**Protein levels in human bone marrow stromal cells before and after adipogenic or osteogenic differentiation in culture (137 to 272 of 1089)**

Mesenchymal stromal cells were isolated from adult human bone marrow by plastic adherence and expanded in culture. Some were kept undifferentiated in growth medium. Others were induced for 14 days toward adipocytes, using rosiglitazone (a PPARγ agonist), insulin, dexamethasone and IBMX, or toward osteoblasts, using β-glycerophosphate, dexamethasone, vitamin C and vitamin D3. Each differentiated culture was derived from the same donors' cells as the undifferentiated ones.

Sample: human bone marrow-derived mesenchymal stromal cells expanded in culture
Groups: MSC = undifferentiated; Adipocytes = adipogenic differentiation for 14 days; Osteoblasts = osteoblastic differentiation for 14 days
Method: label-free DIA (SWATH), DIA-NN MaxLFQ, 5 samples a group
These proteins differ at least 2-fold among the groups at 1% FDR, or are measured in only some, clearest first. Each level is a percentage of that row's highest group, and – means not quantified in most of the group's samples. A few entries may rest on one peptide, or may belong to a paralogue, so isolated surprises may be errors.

Adenylate kinase 4, mitochondrial (AK4): MSC = 47, Adipocytes = 100, Osteoblasts = 28; Adenylosuccinate synthetase isozyme 2 (ADSS2): MSC = 78, Adipocytes = 26, Osteoblasts = 100; Bcl-2-like protein 13 (BCL2L13): MSC = 40, Adipocytes = 100, Osteoblasts = 31; DCC-interacting protein 13-beta (APPL2): MSC = 44, Adipocytes = 26, Osteoblasts = 100; Mitochondrial 2-oxoglutarate/malate carrier protein (SLC25A11): MSC = 34, Adipocytes = 100, Osteoblasts = 34; Dephospho-CoA kinase domain-containing protein (DCAKD): MSC = 26, Adipocytes = 100, Osteoblasts = 45; Apolipoprotein L2 (APOL2): MSC = 27, Adipocytes = 100, Osteoblasts = 26; Plasma alpha-L-fucosidase (FUCA2): MSC = 100, Adipocytes = 30, Osteoblasts = 41; Prefoldin subunit 2 (PFDN2): MSC = 100, Adipocytes = 26, Osteoblasts = 67; Serine protease HTRA1 (HTRA1): MSC = 25, Adipocytes = 71, Osteoblasts = 100; PDZ and LIM domain protein 2 (PDLIM2): MSC = 100, Adipocytes = 19, Osteoblasts = 30; BUB3-interacting and GLEBS motif-containing protein ZNF207 (ZNF207): MSC = 100, Adipocytes = 30, Osteoblasts = 95; Astrocytic phosphoprotein PEA-15 (PEA15): MSC = 100, Adipocytes = 20, Osteoblasts = 96; Dol-P-Man:Man(5)GlcNAc(2)-PP-Dol alpha-1,3-mannosyltransferase (ALG3): MSC = 26, Adipocytes = 100, Osteoblasts = 46; Replication protein A 70 kDa DNA-binding subunit (RPA1): MSC = 46, Adipocytes = 21, Osteoblasts = 100; Chloride intracellular channel protein 1 (CLIC1): MSC = 76, Adipocytes = 34, Osteoblasts = 100; NADH dehydrogenase [ubiquinone] 1 beta subcomplex subunit 10 (NDUFB10): MSC = 34, Adipocytes = 100, Osteoblasts = 37; ATP synthase F(0) complex subunit j, mitochondrial (ATP5MJ): MSC = 34, Adipocytes = 100, Osteoblasts = 42; Far upstream element-binding protein 1 (FUBP1): MSC = 100, Adipocytes = 33, Osteoblasts = 97; Coiled-coil domain-containing protein 127 (CCDC127): MSC = 25, Adipocytes = 100, Osteoblasts = 40; Threonine--tRNA ligase 1, cytoplasmic (TARS1): MSC = 100, Adipocytes = 31, Osteoblasts = 56; Translocation protein SEC62 (SEC62): MSC = 29, Adipocytes = 100, Osteoblasts = 55; EF-hand domain-containing protein D2 (EFHD2): MSC = 100, Adipocytes = 22, Osteoblasts = 43; 2-iminobutanoate/2-iminopropanoate deaminase (RIDA): MSC = 20, Adipocytes = 100, Osteoblasts = 47.
Long-chain-fatty-acid--CoA ligase 4 (ACSL4): MSC = 22, Adipocytes = 100, Osteoblasts = 34; Paralemmin-1 (PALM): MSC = 100, Adipocytes = 28, Osteoblasts = 29; Mitochondrial proton/calcium exchanger protein (LETM1): MSC = 33, Adipocytes = 100, Osteoblasts = 37; Cytochrome c1, heme protein, mitochondrial (CYC1): MSC = 29, Adipocytes = 100, Osteoblasts = 68; SUMO-activating enzyme subunit 2 (UBA2): MSC = 95, Adipocytes = 28, Osteoblasts = 100; Trifunctional enzyme subunit beta, mitochondrial (HADHB): MSC = 40, Adipocytes = 100, Osteoblasts = 35; NADH-ubiquinone oxidoreductase chain 2 (MT-ND2): MSC = 28, Adipocytes = 100, Osteoblasts = 29; Monocarboxylate transporter 1 (SLC16A1): MSC = 77, Adipocytes = 100, Osteoblasts = 30; Integrin alpha-7 (ITGA7): MSC = 100, Adipocytes = 36, Osteoblasts = 16; Transferrin receptor protein 1 (TFRC): MSC = 46, Adipocytes = 100, Osteoblasts = 26; Fibroblast growth factor 2 (FGF2): MSC = 100, Adipocytes = 28, Osteoblasts = 41; Non-selective voltage-gated ion channel VDAC1 (VDAC1): MSC = 36, Adipocytes = 100, Osteoblasts = 41; Trifunctional enzyme subunit alpha, mitochondrial (HADHA): MSC = 39, Adipocytes = 100, Osteoblasts = 34; Metaxin-1 (MTX1): MSC = 38, Adipocytes = 100, Osteoblasts = 34; Serine/threonine-protein kinase DCLK1 (DCLK1): MSC = 27, Adipocytes = 29, Osteoblasts = 100; Thrombospondin-1 (THBS1): MSC = 27, Adipocytes = 23, Osteoblasts = 100; Integrin alpha-5 (ITGA5): MSC = 34, Adipocytes = 100, Osteoblasts = 100; Mitochondrial chaperone BCS1 (BCS1L): MSC = 22, Adipocytes = 100, Osteoblasts = 27; Proteasome subunit beta type-8 (PSMB8): MSC = 100, Adipocytes = 23, Osteoblasts = 87; NADH dehydrogenase [ubiquinone] flavoprotein 1, mitochondrial (NDUFV1): MSC = 35, Adipocytes = 100, Osteoblasts = 54; ADP-ribosylation factor-like protein 3 (ARL3): MSC = 49, Adipocytes = 31, Osteoblasts = 100; DnaJ homolog subfamily A member 3, mitochondrial (DNAJA3): MSC = 45, Adipocytes = 100, Osteoblasts = 26; DNA topoisomerase 1 (TOP1): MSC = 31, Adipocytes = 74, Osteoblasts = 100; Proteasome activator complex subunit 1 (PSME1): MSC = 97, Adipocytes = 31, Osteoblasts = 100.
E3 ubiquitin-protein ligase synoviolin (SYVN1): MSC = 29, Adipocytes = 100, Osteoblasts = 36; Ubiquitin-conjugating enzyme E2 G2 (UBE2G2): MSC = 25, Adipocytes = 100, Osteoblasts = 43; Methylcrotonoyl-CoA carboxylase subunit alpha, mitochondrial (MCCC1): MSC = 29, Adipocytes = 100, Osteoblasts = 33; Protein TFG (TFG): MSC = 100, Adipocytes = 29, Osteoblasts = 65; Kinesin light chain 1 (KLC1): MSC = 100, Adipocytes = 32, Osteoblasts = 65; Methionine adenosyltransferase 2 subunit beta (MAT2B): MSC = 79, Adipocytes = 35, Osteoblasts = 100; Procollagen C-endopeptidase enhancer 1 (PCOLCE): MSC = 85, Adipocytes = 100, Osteoblasts = 23; Glycine--tRNA ligase (GARS1): MSC = 100, Adipocytes = 36, Osteoblasts = 53; Non-selective voltage-gated ion channel VDAC3 (VDAC3): MSC = 37, Adipocytes = 100, Osteoblasts = 45; Stromal interaction molecule 1 (STIM1): MSC = 45, Adipocytes = 100, Osteoblasts = 34; Tyrosine--tRNA ligase, cytoplasmic (YARS1): MSC = 100, Adipocytes = 34, Osteoblasts = 61; Ras-related protein Rab-23 (RAB23): MSC = 100, Adipocytes = 37, Osteoblasts = 32; Glypican-6 (GPC6): MSC = 41, Adipocytes = 100, Osteoblasts = 35; Transforming growth factor-beta-induced protein ig-h3 (TGFBI): MSC = 20, Adipocytes = 100, Osteoblasts = 99; Prohibitin 1 (PHB1): MSC = 37, Adipocytes = 100, Osteoblasts = 45; Protein Niban 2 (NIBAN2): MSC = 100, Adipocytes = 31, Osteoblasts = 71; NLR family member X1 (NLRX1): MSC = 34, Adipocytes = 100, Osteoblasts = 45; Protein SCO1 homolog, mitochondrial (SCO1): MSC = 36, Adipocytes = 100, Osteoblasts = 44; Malectin (MLEC): MSC = 38, Adipocytes = 100, Osteoblasts = 41; Protein SET (SET): MSC = 100, Adipocytes = 22, Osteoblasts = 58; Solute carrier family 2, facilitated glucose transporter member 1 (SLC2A1): MSC = 100, Adipocytes = 46, Osteoblasts = 25; Hsp70-binding protein 1 (HSPBP1): MSC = 100, Adipocytes = 25, Osteoblasts = 67; Very long-chain specific acyl-CoA dehydrogenase, mitochondrial (ACADVL): MSC = 35, Adipocytes = 100, Osteoblasts = 32; NADH dehydrogenase [ubiquinone] 1 alpha subcomplex subunit 8 (NDUFA8): MSC = 35, Adipocytes = 100, Osteoblasts = 48.
Cadherin-13 (CDH13): MSC = 100, Adipocytes = 69, Osteoblasts = 29; Cytochrome b-c1 complex subunit 8 (UQCRQ): MSC = 32, Adipocytes = 100, Osteoblasts = 62; 4-aminobutyrate aminotransferase, mitochondrial (ABAT): MSC = 25, Adipocytes = 100, Osteoblasts = 37; TRIO and F-actin-binding protein (TRIOBP): MSC = 100, Adipocytes = 31, Osteoblasts = 59; Membrane-associated progesterone receptor component 1 (PGRMC1): MSC = 34, Adipocytes = 100, Osteoblasts = 40; Tricarboxylate transport protein, mitochondrial (SLC25A1): MSC = 34, Adipocytes = 100, Osteoblasts = 34; Ribonuclease inhibitor (RNH1): MSC = 100, Adipocytes = 34, Osteoblasts = 92; Glutathione S-transferase kappa 1 (GSTK1): MSC = 38, Adipocytes = 100, Osteoblasts = 70; Isobutyryl-CoA dehydrogenase, mitochondrial (ACAD8): MSC = 31, Adipocytes = 100, Osteoblasts = 25; Proteasome activator complex subunit 2 (PSME2): MSC = 89, Adipocytes = 37, Osteoblasts = 100; Large ribosomal subunit protein eL19 (RPL19): MSC = 24, Adipocytes = 71, Osteoblasts = 100; Growth hormone-inducible transmembrane protein (GHITM): MSC = 46, Adipocytes = 100, Osteoblasts = 33; GDH/6PGL endoplasmic bifunctional protein (H6PD): MSC = 38, Adipocytes = 100, Osteoblasts = 44; Steryl-sulfatase (STS): MSC = 31, Adipocytes = 100, Osteoblasts = 39; Dihydrolipoyllysine-residue acetyltransferase component of pyruvate dehydrogenase complex, mitochondrial (DLAT): MSC = 34, Adipocytes = 100, Osteoblasts = 32; Four and a half LIM domains protein 3 (FHL3): MSC = 100, Adipocytes = 25, Osteoblasts = 60; Protein FAM8A1 (FAM8A1): MSC = 44, Adipocytes = 100, Osteoblasts = 28; Protein AHNAK2 (AHNAK2): MSC = 100, Adipocytes = 24, Osteoblasts = 33; Protein O-mannosyl-transferase TMTC3 (TMTC3): MSC = 30, Adipocytes = 100, Osteoblasts = 68; Solute carrier family 12 member 2 (SLC12A2): MSC = 48, Adipocytes = 100, Osteoblasts = 25; UDP-N-acetylhexosamine pyrophosphorylase (UAP1): MSC = 65, Adipocytes = 30, Osteoblasts = 100; Prohibitin-2 (PHB2): MSC = 35, Adipocytes = 100, Osteoblasts = 47; Adenylyl cyclase-associated protein 1 (CAP1): MSC = 92, Adipocytes = 34, Osteoblasts = 100; Small ribosomal subunit protein uS14m (MRPS14): MSC = 35, Adipocytes = 100, Osteoblasts = 29.
Gamma-adducin (ADD3): MSC = 100, Adipocytes = 35, Osteoblasts = 72; Dynamin-like GTPase OPA1, mitochondrial (OPA1): MSC = 36, Adipocytes = 100, Osteoblasts = 37; FUN14 domain-containing protein 2 (FUNDC2): MSC = 36, Adipocytes = 100, Osteoblasts = 37; Protein NOXP20 (FAM114A1): MSC = 100, Adipocytes = 35, Osteoblasts = 75; ATP synthase F(0) complex subunit k, mitochondrial (ATP5MK): MSC = 35, Adipocytes = 100, Osteoblasts = 44; Anoctamin-10 (ANO10): MSC = 38, Adipocytes = 100, Osteoblasts = 47; Methylcrotonoyl-CoA carboxylase beta chain, mitochondrial (MCCC2): MSC = 36, Adipocytes = 100, Osteoblasts = 34; Translationally-controlled tumor protein (TPT1): MSC = 90, Adipocytes = 36, Osteoblasts = 100; Prefoldin subunit 3 (VBP1): MSC = 100, Adipocytes = 26, Osteoblasts = 75; Kinesin-1 heavy chain (KIF5B): MSC = 100, Adipocytes = 35, Osteoblasts = 62; Protein mono-ADP-ribosyltransferase PARP4 (PARP4): MSC = 93, Adipocytes = 35, Osteoblasts = 100; ATP-binding cassette sub-family B member 6 (ABCB6): MSC = 37, Adipocytes = 100, Osteoblasts = 29; Serine/threonine-protein phosphatase PP1-alpha catalytic subunit (PPP1CA): MSC = 100, Adipocytes = 36, Osteoblasts = 75; NADPH--cytochrome P450 reductase (POR): MSC = 37, Adipocytes = 100, Osteoblasts = 30; ATPase family AAA domain-containing protein 3B (ATAD3B): MSC = 25, Adipocytes = 100, Osteoblasts = 66; Pyruvate kinase PKM (PKM): MSC = 100, Adipocytes = 35, Osteoblasts = 77; Thioredoxin-like protein 1 (TXNL1): MSC = 100, Adipocytes = 32, Osteoblasts = 91; Tyrosine-protein kinase Fyn (FYN): MSC = 29, Adipocytes = 100, Osteoblasts = 37; Sorting nexin-3 (SNX3): MSC = 100, Adipocytes = 32, Osteoblasts = 89; Mitochondrial disaggregase (CLPB): MSC = 31, Adipocytes = 100, Osteoblasts = 60; Retinol dehydrogenase 11 (RDH11): MSC = 37, Adipocytes = 100, Osteoblasts = 36; Peptidyl-prolyl cis-trans isomerase FKBP9 (FKBP9): MSC = 100, Adipocytes = 67, Osteoblasts = 32; E3 ubiquitin-protein ligase RNF170 (RNF170): MSC = 36, Adipocytes = 100, Osteoblasts = 42; Carboxypeptidase Q (CPQ): MSC = 100, Adipocytes = 34, Osteoblasts = 32.
Voltage-gated monoatomic cation channel TMEM109 (TMEM109): MSC = 68, Adipocytes = 100, Osteoblasts = 37; Nucleotide exchange factor SIL1 (SIL1): MSC = 30, Adipocytes = 100, Osteoblasts = 25; Large ribosomal subunit protein mL38 (MRPL38): MSC = 27, Adipocytes = 100, Osteoblasts = 40; SLC35A4 upstream open reading frame protein (SLC35A4): MSC = 34, Adipocytes = 100, Osteoblasts = 48; Ubiquinone biosynthesis protein COQ9, mitochondrial (COQ9): MSC = 19, Adipocytes = 100, Osteoblasts = 34; Integrin alpha-11 (ITGA11): MSC = 100, Adipocytes = 40, Osteoblasts = 36; Apolipoprotein E (APOE): MSC = 30, Adipocytes = 100, Osteoblasts = 29; Cytochrome c oxidase subunit 7A1, mitochondrial (COX7A1): MSC = 28, Adipocytes = 90, Osteoblasts = 100; UV excision repair protein RAD23 homolog B (RAD23B): MSC = 100, Adipocytes = 33, Osteoblasts = 53; Fibulin-1 (FBLN1): MSC = 21, Adipocytes = 37, Osteoblasts = 100; Fascin (FSCN1): MSC = 69, Adipocytes = 36, Osteoblasts = 100; MICOS complex subunit MIC13 (MICOS13): MSC = 32, Adipocytes = 100, Osteoblasts = 30; Non-selective voltage-gated ion channel VDAC2 (VDAC2): MSC = 47, Adipocytes = 100, Osteoblasts = 42; Lon protease homolog, mitochondrial (LONP1): MSC = 80, Adipocytes = 100, Osteoblasts = 38; Cytochrome c oxidase subunit 6C (COX6C): MSC = 37, Adipocytes = 100, Osteoblasts = 56; Succinate--CoA ligase [GDP-forming] subunit beta, mitochondrial (SUCLG2): MSC = 41, Adipocytes = 100, Osteoblasts = 43.